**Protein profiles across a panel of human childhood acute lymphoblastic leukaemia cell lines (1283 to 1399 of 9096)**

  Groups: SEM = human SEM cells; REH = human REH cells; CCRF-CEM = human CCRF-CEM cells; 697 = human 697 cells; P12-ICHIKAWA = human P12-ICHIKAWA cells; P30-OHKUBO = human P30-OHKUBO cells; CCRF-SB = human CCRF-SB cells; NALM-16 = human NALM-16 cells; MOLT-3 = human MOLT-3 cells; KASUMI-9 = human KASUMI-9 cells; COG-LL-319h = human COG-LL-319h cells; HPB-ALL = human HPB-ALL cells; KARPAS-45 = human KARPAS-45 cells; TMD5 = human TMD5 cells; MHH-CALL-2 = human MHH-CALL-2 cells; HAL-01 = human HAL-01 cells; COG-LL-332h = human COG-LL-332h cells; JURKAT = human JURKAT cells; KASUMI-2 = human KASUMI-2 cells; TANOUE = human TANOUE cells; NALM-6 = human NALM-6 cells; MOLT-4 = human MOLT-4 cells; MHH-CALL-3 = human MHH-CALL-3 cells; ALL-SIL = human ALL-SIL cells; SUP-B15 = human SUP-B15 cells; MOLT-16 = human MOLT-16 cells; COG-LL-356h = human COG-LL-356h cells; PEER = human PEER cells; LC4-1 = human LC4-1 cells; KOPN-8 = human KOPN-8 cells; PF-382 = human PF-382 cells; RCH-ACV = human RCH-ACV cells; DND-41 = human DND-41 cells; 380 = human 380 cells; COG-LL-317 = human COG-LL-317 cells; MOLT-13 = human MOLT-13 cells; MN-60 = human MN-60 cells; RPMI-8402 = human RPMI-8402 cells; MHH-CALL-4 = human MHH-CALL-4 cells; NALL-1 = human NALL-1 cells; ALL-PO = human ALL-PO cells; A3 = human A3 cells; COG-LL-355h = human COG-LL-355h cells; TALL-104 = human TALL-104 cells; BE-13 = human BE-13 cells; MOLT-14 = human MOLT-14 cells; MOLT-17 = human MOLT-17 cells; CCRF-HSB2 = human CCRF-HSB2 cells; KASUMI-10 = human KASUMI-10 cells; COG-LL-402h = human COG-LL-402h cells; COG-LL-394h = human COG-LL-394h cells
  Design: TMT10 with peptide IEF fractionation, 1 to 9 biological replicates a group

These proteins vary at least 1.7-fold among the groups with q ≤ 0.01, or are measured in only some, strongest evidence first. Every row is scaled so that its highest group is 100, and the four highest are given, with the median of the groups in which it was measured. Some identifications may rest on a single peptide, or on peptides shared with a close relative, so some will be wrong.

| Gene | Protein id | Protein | Levels |
| --- | --- | --- | --- |
| VAT1 | Q99536 | Synaptic vesicle membrane protein VAT-1 homolog | JURKAT (100), CCRF-HSB2 (88), MOLT-3 (75), MOLT-16 (72), median of 51 (36) |
| LSP1 | P33241 | Lymphocyte-specific protein 1 | TALL-104 (100), KOPN-8 (73), CCRF-SB (68), ALL-SIL (58), median of 51 (19) |
| TIGAR | Q9NQ88 | Fructose-2,6-bisphosphatase TIGAR | KASUMI-10 (100), TALL-104 (84), CCRF-SB (75), COG-LL-356h (64), median of 51 (34) |
| DAB2IP | Q5VWQ8 | Disabled homolog 2-interacting protein | HPB-ALL (100), P12-ICHIKAWA (71), SUP-B15 (69), MOLT-4 (67), median of 51 (20) |
| TUBB2A | Q13885 | Tubulin beta-2A chain | CCRF-SB (100), MN-60 (89), ALL-PO (79), NALM-6 (55), median of 51 (19) |
| ACSS1 | Q9NUB1 | Acetyl-coenzyme A synthetase 2-like, mitochondrial | COG-LL-355h (100), COG-LL-394h (78), MHH-CALL-4 (65), 380 (63), median of 51 (32) |
| BLVRB | P30043 | Flavin reductase (NADPH) | KASUMI-10 (100), COG-LL-394h (100), COG-LL-355h (66), NALM-6 (62), median of 51 (35) |
| BCL9 | O00512 | B-cell CLL/lymphoma 9 protein | KARPAS-45 (100), P12-ICHIKAWA (89), RCH-ACV (84), ALL-SIL (79), median of 51 (48) |
| NEDD9 | Q14511 | Enhancer of filamentation 1 | TALL-104 (100), CCRF-HSB2 (62), CCRF-SB (57), COG-LL-356h (48), median of 51 (20) |
| EMILIN2 | Q9BXX0 | EMILIN-2 | CCRF-HSB2 (100), NALM-16 (81), COG-LL-402h (76), KASUMI-2 (68), median of 40 (11) |
| SPPL2B | Q8TCT7 | Signal peptide peptidase-like 2B | COG-LL-394h (100), MHH-CALL-4 (89), KASUMI-10 (62), SUP-B15 (61), median of 51 (33) |
| TANK | Q92844 | TRAF family member-associated NF-kappa-B activator | TALL-104 (100), COG-LL-356h (65), CCRF-SB (44), DND-41 (37), median of 51 (23) |
| FAM111B | Q6SJ93 | Serine protease FAM111B | KOPN-8 (100), 380 (69), COG-LL-319h (66), HPB-ALL (62), median of 51 (37) |
| HOXB4 | P17483 | Homeobox protein Hox-B4 | CCRF-HSB2 (100), COG-LL-332h (61), RPMI-8402 (54), JURKAT (45), median of 51 (22) |
| NT5E | P21589 | 5'-nucleotidase | COG-LL-402h (100), TMD5 (49), COG-LL-319h (41), MHH-CALL-3 (38), median of 51 (9) |
| NAXD | Q8IW45 | ATP-dependent (S)-NAD(P)H-hydrate dehydratase | COG-LL-402h (100), TALL-104 (73), MOLT-14 (72), CCRF-SB (72), median of 51 (43) |
| CD1A | P06126 | T-cell surface glycoprotein CD1a | COG-LL-317 (100), HPB-ALL (84), PF-382 (71), MOLT-3 (64), median of 51 (10) |
| SCRN1 | Q12765 | Secernin-1 | KARPAS-45 (100), COG-LL-356h (92), CCRF-SB (68), JURKAT (67), median of 51 (9) |
| ATP6V0A1 | Q93050 | V-type proton ATPase 116 kDa subunit a 1 | BE-13 (100), PEER (84), CCRF-SB (71), A3 (66), median of 51 (13) |
| CAT | P04040 | Catalase | COG-LL-394h (100), COG-LL-402h (99), MHH-CALL-3 (98), KASUMI-10 (87), median of 51 (46) |
| PIK3R1 | P27986 | Phosphatidylinositol 3-kinase regulatory subunit alpha | COG-LL-355h (100), TALL-104 (90), NALM-6 (76), COG-LL-402h (67), median of 51 (41) |
| ZNF595 | Q8IYB9 | Zinc finger protein 595 | MOLT-16 (100), MOLT-17 (71), MHH-CALL-4 (66), P12-ICHIKAWA (60), median of 51 (16) |
| SNX7 | Q9UNH6 | Sorting nexin-7 | SUP-B15 (100), TMD5 (37), LC4-1 (31), MHH-CALL-3 (20), median of 51 (6) |
| TBC1D30 | Q9Y2I9 | TBC1 domain family member 30 | NALL-1 (100), SUP-B15 (83), SEM (59), LC4-1 (41), median of 46 (17) |
| ISL2 | Q96A47 | Insulin gene enhancer protein ISL-2 | HPB-ALL (100), MOLT-3 (83), PF-382 (76), TANOUE (68), median of 51 (26) |
| SDSL | Q96GA7 | Serine dehydratase-like | COG-LL-394h (100), KASUMI-10 (89), COG-LL-355h (80), TANOUE (65), median of 51 (20) |
| NT5C | Q8TCD5 | 5'(3')-deoxyribonucleotidase, cytosolic type | TALL-104 (100), COG-LL-394h (94), MOLT-14 (60), KOPN-8 (56), median of 51 (32) |
| REXO5 | Q96IC2 | RNA exonuclease 5 | KARPAS-45 (100), KOPN-8 (96), HPB-ALL (66), LC4-1 (55), median of 51 (32) |
| MEF2D | Q14814 | Myocyte-specific enhancer factor 2D | P30-OHKUBO (100), KASUMI-9 (84), LC4-1 (71), MHH-CALL-3 (51), median of 51 (32) |
| CA5B | Q9Y2D0 | Carbonic anhydrase 5B, mitochondrial | KOPN-8 (100), SEM (59), 697 (43), NALM-16 (43), median of 51 (15) |
| SETD7 | Q8WTS6 | Histone-lysine N-methyltransferase SETD7 | ALL-PO (100), 697 (88), NALL-1 (80), TMD5 (80), median of 51 (59) |
| KLHDC4 | Q8TBB5 | Kelch domain-containing protein 4 | TANOUE (100), JURKAT (85), A3 (80), CCRF-CEM (72), median of 51 (49) |
| EDARADD | Q8WWZ3 | Ectodysplasin-A receptor-associated adapter protein | LC4-1 (100), P30-OHKUBO (50), REH (26), A3 (25), median of 51 (9) |
| FSD1L | Q9BXM9 | FSD1-like protein | KASUMI-2 (100), COG-LL-355h (93), MHH-CALL-3 (84), LC4-1 (80), median of 51 (49) |
| STING1 | ENSP00000498768.1 | stimulator of interferon response cGAMP interactor 1 | ALL-PO (100), CCRF-HSB2 (97), MOLT-13 (93), TALL-104 (89), median of 51 (30) |
| CD58 | P19256 | Lymphocyte function-associated antigen 3 | KASUMI-2 (100), MHH-CALL-2 (97), COG-LL-319h (93), KASUMI-10 (90), median of 51 (26) |
| CAST | ENSP00000425721.1 | calpastatin | TALL-104 (100), CCRF-HSB2 (57), HAL-01 (52), SUP-B15 (49), median of 51 (25) |
| ALKBH3 | Q96Q83 | Alpha-ketoglutarate-dependent dioxygenase alkB homolog 3 | JURKAT (100), MOLT-4 (99), A3 (97), NALM-6 (87), median of 51 (66) |
| CAND2 | O75155 | Cullin-associated NEDD8-dissociated protein 2 | A3 (100), REH (99), JURKAT (87), MHH-CALL-2 (68), median of 51 (26) |
| TASP1 | Q9H6P5 | Threonine aspartase 1 | DND-41 (100), MOLT-3 (35), MOLT-14 (33), MOLT-4 (31), median of 51 (19) |
| RAG1 | P15918 | V(D)J recombination-activating protein 1 | COG-LL-355h (100), REH (81), DND-41 (79), SUP-B15 (39), median of 51 (13) |
| MAP7 | Q14244 | Ensconsin | LC4-1 (100), KOPN-8 (47), SEM (41), A3 (29), median of 49 (7) |
| TUBB2B | Q9BVA1 | Tubulin beta-2B chain | MN-60 (100), COG-LL-402h (92), CCRF-SB (62), COG-LL-356h (23), median of 41 (8) |
| SLC44A2 | Q8IWA5 | Choline transporter-like protein 2 | COG-LL-355h (100), NALM-16 (56), MHH-CALL-2 (47), KASUMI-2 (45), median of 51 (27) |
| STAMBPL1 | Q96FJ0 | AMSH-like protease | PEER (100), P12-ICHIKAWA (84), KOPN-8 (74), BE-13 (73), median of 51 (33) |
| TMEM62 | ENSP00000458098.1 | transmembrane protein 62 | MHH-CALL-2 (100), LC4-1 (80), COG-LL-356h (68), KOPN-8 (67), median of 51 (39) |
| TFRC | P02786 | Transferrin receptor protein 1 | RPMI-8402 (100), HPB-ALL (79), CCRF-CEM (72), ALL-SIL (72), median of 51 (33) |
| PBX3 | P40426 | Pre-B-cell leukemia transcription factor 3 | KASUMI-10 (100), SEM (36), NALM-16 (35), KOPN-8 (33), median of 51 (19) |
| GLA | P06280 | Alpha-galactosidase A | KASUMI-10 (100), TMD5 (50), MHH-CALL-2 (38), COG-LL-394h (35), median of 51 (20) |
| CSDE1 | O75534 | Cold shock domain-containing protein E1 | MOLT-14 (100), CCRF-HSB2 (83), ALL-PO (82), MOLT-17 (80), median of 51 (58) |
| ROR1 | ENSP00000441637.2 | receptor tyrosine kinase like orphan receptor 1 | COG-LL-402h (100), COG-LL-319h (79), MHH-CALL-3 (54), 380 (49), median of 51 (9) |
| SPA17 | Q15506 | Sperm surface protein Sp17 | A3 (100), KOPN-8 (95), LC4-1 (92), P30-OHKUBO (77), median of 51 (42) |
| POLR3G | ENSP00000422892.1 | RNA polymerase III subunit G | JURKAT (100), A3 (90), SEM (80), ALL-PO (80), median of 51 (45) |
| ARPC5 | O15511 | Actin-related protein 2/3 complex subunit 5 | TALL-104 (100), CCRF-SB (64), COG-LL-356h (59), COG-LL-394h (54), median of 51 (38) |
| FBLN2 | P98095 | Fibulin-2 | CCRF-CEM (100), COG-LL-317 (77), COG-LL-332h (61), A3 (61), median of 51 (18) |
| SGMS1 | ENSP00000406795.2 | sphingomyelin synthase 1 | CCRF-SB (100), COG-LL-356h (91), MN-60 (51), 697 (45), median of 44 (23) |
| USP11 | ENSP00000366311.2 | ubiquitin specific peptidase 11 | KARPAS-45 (100), KASUMI-10 (97), JURKAT (87), BE-13 (86), median of 51 (60) |
| FLNA | ENSP00000397824.1 | filamin A | CCRF-HSB2 (100), JURKAT (75), A3 (45), MOLT-13 (40), median of 51 (14) |
| APOBEC3B | ENSP00000385060.3 | apolipoprotein B mRNA editing enzyme catalytic subunit 3B | CCRF-CEM (100), LC4-1 (89), MOLT-16 (83), KOPN-8 (83), median of 51 (23) |
| MNX1 | P50219 | Motor neuron and pancreas homeobox protein 1 | JURKAT (100), A3 (95), COG-LL-356h (82), CCRF-SB (66), median of 51 (10) |
| SIRPA | P78324 | Tyrosine-protein phosphatase non-receptor type substrate 1 | COG-LL-394h (100), COG-LL-355h (65), MHH-CALL-4 (56), COG-LL-402h (52), median of 51 (11) |
| TNIP1 | Q15025 | TNFAIP3-interacting protein 1 | COG-LL-356h (100), CCRF-SB (81), TALL-104 (65), KOPN-8 (55), median of 51 (32) |
| TIFA | Q96CG3 | TRAF-interacting protein with FHA domain-containing protein A | COG-LL-319h (100), MHH-CALL-3 (98), 380 (84), P30-OHKUBO (78), median of 51 (33) |
| TRIP13 | Q15645 | Pachytene checkpoint protein 2 homolog | A3 (100), DND-41 (59), BE-13 (51), JURKAT (50), median of 51 (35) |
| EPHX4 | Q8IUS5 | Epoxide hydrolase 4 | KARPAS-45 (100), DND-41 (95), CCRF-HSB2 (71), RPMI-8402 (70), median of 51 (9) |
| CORO1C | Q9ULV4 | Coronin-1C | CCRF-SB (100), COG-LL-356h (96), KARPAS-45 (95), KASUMI-10 (94), median of 51 (52) |
| CSRP1 | P21291 | Cysteine and glycine-rich protein 1 | TALL-104 (100), TANOUE (84), COG-LL-402h (80), RPMI-8402 (80), median of 51 (49) |
| GPX7 | Q96SL4 | Glutathione peroxidase 7 | NALL-1 (100), 697 (96), RCH-ACV (91), COG-LL-394h (85), median of 51 (55) |
| MLKL | Q8NB16 | Mixed lineage kinase domain-like protein | COG-LL-356h (100), A3 (84), CCRF-SB (83), JURKAT (83), median of 51 (50) |
| GAS2L1 | ENSP00000478343.1 | growth arrest specific 2 like 1 | CCRF-HSB2 (100), A3 (96), MOLT-16 (73), COG-LL-332h (59), median of 51 (21) |
| ALDH2 | P05091 | Aldehyde dehydrogenase, mitochondrial | KASUMI-10 (100), NALM-16 (53), CCRF-SB (49), HAL-01 (29), median of 42 (9) |
| PRAME | P78395 | Melanoma antigen preferentially expressed in tumors | BE-13 (100), COG-LL-332h (92), PEER (71), JURKAT (68), median of 43 (7) |
| CLMN | Q96JQ2 | Calmin | COG-LL-394h (100), COG-LL-402h (100), CCRF-SB (99), COG-LL-355h (89), median of 51 (46) |
| BPNT1 | ENSP00000346862.3 | 3'(2'), 5'-bisphosphate nucleotidase 1 | MN-60 (100), COG-LL-356h (57), SUP-B15 (57), COG-LL-402h (53), median of 51 (32) |
| SHISA2 | Q6UWI4 | Protein shisa-2 homolog | COG-LL-317 (100), P12-ICHIKAWA (89), COG-LL-402h (74), MOLT-16 (71), median of 51 (14) |
| BST1 | Q10588 | ADP-ribosyl cyclase/cyclic ADP-ribose hydrolase 2 | COG-LL-394h (100), COG-LL-355h (58), KOPN-8 (31), DND-41 (31), median of 51 (7) |
| ITGAM | P11215 | Integrin alpha-M | TALL-104 (100), CCRF-SB (72), MOLT-16 (54), COG-LL-356h (36), median of 45 (7) |
| ASL | P04424 | Argininosuccinate lyase | TALL-104 (100), COG-LL-356h (90), COG-LL-394h (72), CCRF-SB (70), median of 51 (37) |
| NFIX | Q14938 | Nuclear factor 1 X-type | 697 (100), COG-LL-394h (89), HAL-01 (84), KASUMI-2 (83), median of 33 (39) |
| TOR1AIP1 | Q5JTV8 | Torsin-1A-interacting protein 1 | PF-382 (100), CCRF-CEM (97), MOLT-16 (95), MOLT-17 (81), median of 51 (46) |
| OTULINL | Q9NUU6 | Inactive ubiquitin thioesterase OTULINL | TALL-104 (100), CCRF-HSB2 (79), MOLT-16 (57), MOLT-13 (57), median of 50 (9) |
| GPX1 | ENSP00000478837.1 | glutathione peroxidase 1 | COG-LL-394h (100), KASUMI-10 (81), COG-LL-355h (68), MHH-CALL-4 (43), median of 51 (10) |
| ZNF629 | Q9UEG4 | Zinc finger protein 629 | RCH-ACV (100), HPB-ALL (97), COG-LL-402h (84), TMD5 (80), median of 51 (56) |
| ARHGAP6 | O43182 | Rho GTPase-activating protein 6 | KASUMI-9 (100), LC4-1 (63), P30-OHKUBO (55), NALM-6 (26), median of 48 (5) |
| NOTCH1 | P46531 | Neurogenic locus notch homolog protein 1 | KARPAS-45 (100), ALL-SIL (84), MOLT-4 (68), RPMI-8402 (65), median of 51 (32) |
| PTPRF | P10586 | Receptor-type tyrosine-protein phosphatase F | PEER (100), CCRF-HSB2 (83), BE-13 (78), HAL-01 (75), median of 51 (25) |
| PHF2 | O75151 | Lysine-specific demethylase PHF2 | MHH-CALL-3 (100), COG-LL-394h (92), COG-LL-355h (88), COG-LL-402h (78), median of 51 (64) |
| GCAT | O75600 | 2-amino-3-ketobutyrate coenzyme A ligase, mitochondrial | NALM-6 (100), DND-41 (99), TALL-104 (99), LC4-1 (98), median of 51 (58) |
| AP3B1 | O00203 | AP-3 complex subunit beta-1 | TALL-104 (100), CCRF-SB (91), BE-13 (89), COG-LL-394h (87), median of 51 (73) |
| PPM1H | Q9ULR3 | Protein phosphatase 1H | BE-13 (100), PEER (98), A3 (61), CCRF-CEM (59), median of 51 (20) |
| CEMIP2 | Q9UHN6 | Cell surface hyaluronidase CEMIP2 | TALL-104 (100), 697 (45), KASUMI-10 (44), KASUMI-2 (39), median of 51 (16) |
| UBASH3B | Q8TF42 | Ubiquitin-associated and SH3 domain-containing protein B | COG-LL-394h (100), KOPN-8 (98), TMD5 (83), 697 (79), median of 51 (48) |
| NCKAP5 | O14513 | Nck-associated protein 5 | TMD5 (100), P30-OHKUBO (79), COG-LL-319h (75), LC4-1 (70), median of 46 (11) |
| TIGD2 | ENSP00000317170.2 | tigger transposable element derived 2 | COG-LL-394h (100), RPMI-8402 (81), COG-LL-355h (75), SEM (75), median of 51 (53) |
| N4BP3 | O15049 | NEDD4-binding protein 3 | 380 (100), NALM-6 (89), REH (80), MOLT-16 (72), median of 51 (29) |
| TRPM2 | O94759 | Transient receptor potential cation channel subfamily M member 2 | NALM-6 (100), KASUMI-10 (52), MHH-CALL-2 (41), TMD5 (37), median of 51 (15) |
| CYTH3 | O43739 | Cytohesin-3 | SUP-B15 (100), MHH-CALL-3 (79), NALM-6 (76), REH (75), median of 51 (36) |
| PHLPP1 | O60346 | PH domain leucine-rich repeat-containing protein phosphatase 1 | NALM-16 (100), KASUMI-9 (83), P30-OHKUBO (81), MHH-CALL-2 (79), median of 51 (34) |
| SLC30A1 | Q9Y6M5 | Proton-coupled zinc antiporter SLC30A1 | TALL-104 (100), CCRF-HSB2 (51), 697 (47), REH (46), median of 51 (26) |
| PPID | Q08752 | Peptidyl-prolyl cis-trans isomerase D | A3 (100), JURKAT (83), COG-LL-356h (79), SEM (79), median of 51 (62) |
| BST2 | Q10589 | Bone marrow stromal antigen 2 | COG-LL-356h (100), CCRF-SB (85), KOPN-8 (58), ALL-SIL (47), median of 51 (27) |
| COMMD3-BMI1 | ENSP00000473391.1 | COMMD3-BMI1 readthrough | RCH-ACV (100), KOPN-8 (95), 697 (82), KARPAS-45 (81), median of 51 (54) |
| PAOX | Q6QHF9 | Peroxisomal N(1)-acetyl-spermine/spermidine oxidase | KASUMI-10 (100), MHH-CALL-3 (90), KOPN-8 (77), 380 (60), median of 51 (24) |
| ZNF516 | Q92618 | Zinc finger protein 516 | RCH-ACV (100), KASUMI-9 (91), MN-60 (81), SEM (72), median of 51 (31) |
| LIG4 | ENSP00000349393.3 | DNA ligase 4 | KASUMI-9 (100), P30-OHKUBO (98), 380 (97), BE-13 (95), median of 51 (58) |
| CELF2 | ENSP00000443926.1 | CUGBP Elav-like family member 2 | COG-LL-317 (100), CCRF-CEM (53), COG-LL-332h (35), PEER (29), median of 44 (5) |
| APP | P05067 | Amyloid-beta precursor protein | P30-OHKUBO (100), 697 (80), KARPAS-45 (80), HAL-01 (64), median of 51 (33) |
| RUFY3 | Q7L099 | Protein RUFY3 | KARPAS-45 (100), DND-41 (84), HPB-ALL (65), MHH-CALL-4 (65), median of 51 (36) |
| LLGL2 | ENSP00000464397.1 | LLGL scribble cell polarity complex component 2 | ALL-PO (100), SEM (84), RCH-ACV (79), NALM-6 (59), median of 51 (31) |
| PCBP4 | ENSP00000418925.1 | poly(rC) binding protein 4 | CCRF-HSB2 (100), 697 (71), COG-LL-402h (62), HAL-01 (61), median of 51 (24) |
| MOCS1 | Q9NZB8 | Molybdenum cofactor biosynthesis protein 1 | JURKAT (100), A3 (93), COG-LL-317 (75), MOLT-3 (59), median of 50 (11) |
| FDFT1 | P37268 | Squalene synthase | DND-41 (100), MOLT-13 (95), P12-ICHIKAWA (82), MOLT-4 (80), median of 51 (32) |
| RNF213 | ENSP00000464087.1 | ring finger protein 213 | TALL-104 (100), ALL-SIL (84), CCRF-HSB2 (58), COG-LL-317 (47), median of 47 (26) |
| VPS26B | Q4G0F5 | Vacuolar protein sorting-associated protein 26B | KASUMI-2 (100), MHH-CALL-3 (84), COG-LL-319h (84), COG-LL-402h (69), median of 51 (46) |
| FABP5 | Q01469 | Fatty acid-binding protein 5 | RCH-ACV (100), SUP-B15 (90), MOLT-4 (87), 697 (85), median of 51 (60) |
| DLL1 | O00548 | Delta-like protein 1 | TALL-104 (100), COG-LL-394h (72), SEM (55), MOLT-16 (50), median of 50 (10) |
| LIMD1 | Q9UGP4 | LIM domain-containing protein 1 | TMD5 (100), SUP-B15 (75), NALM-16 (44), KASUMI-10 (43), median of 51 (33) |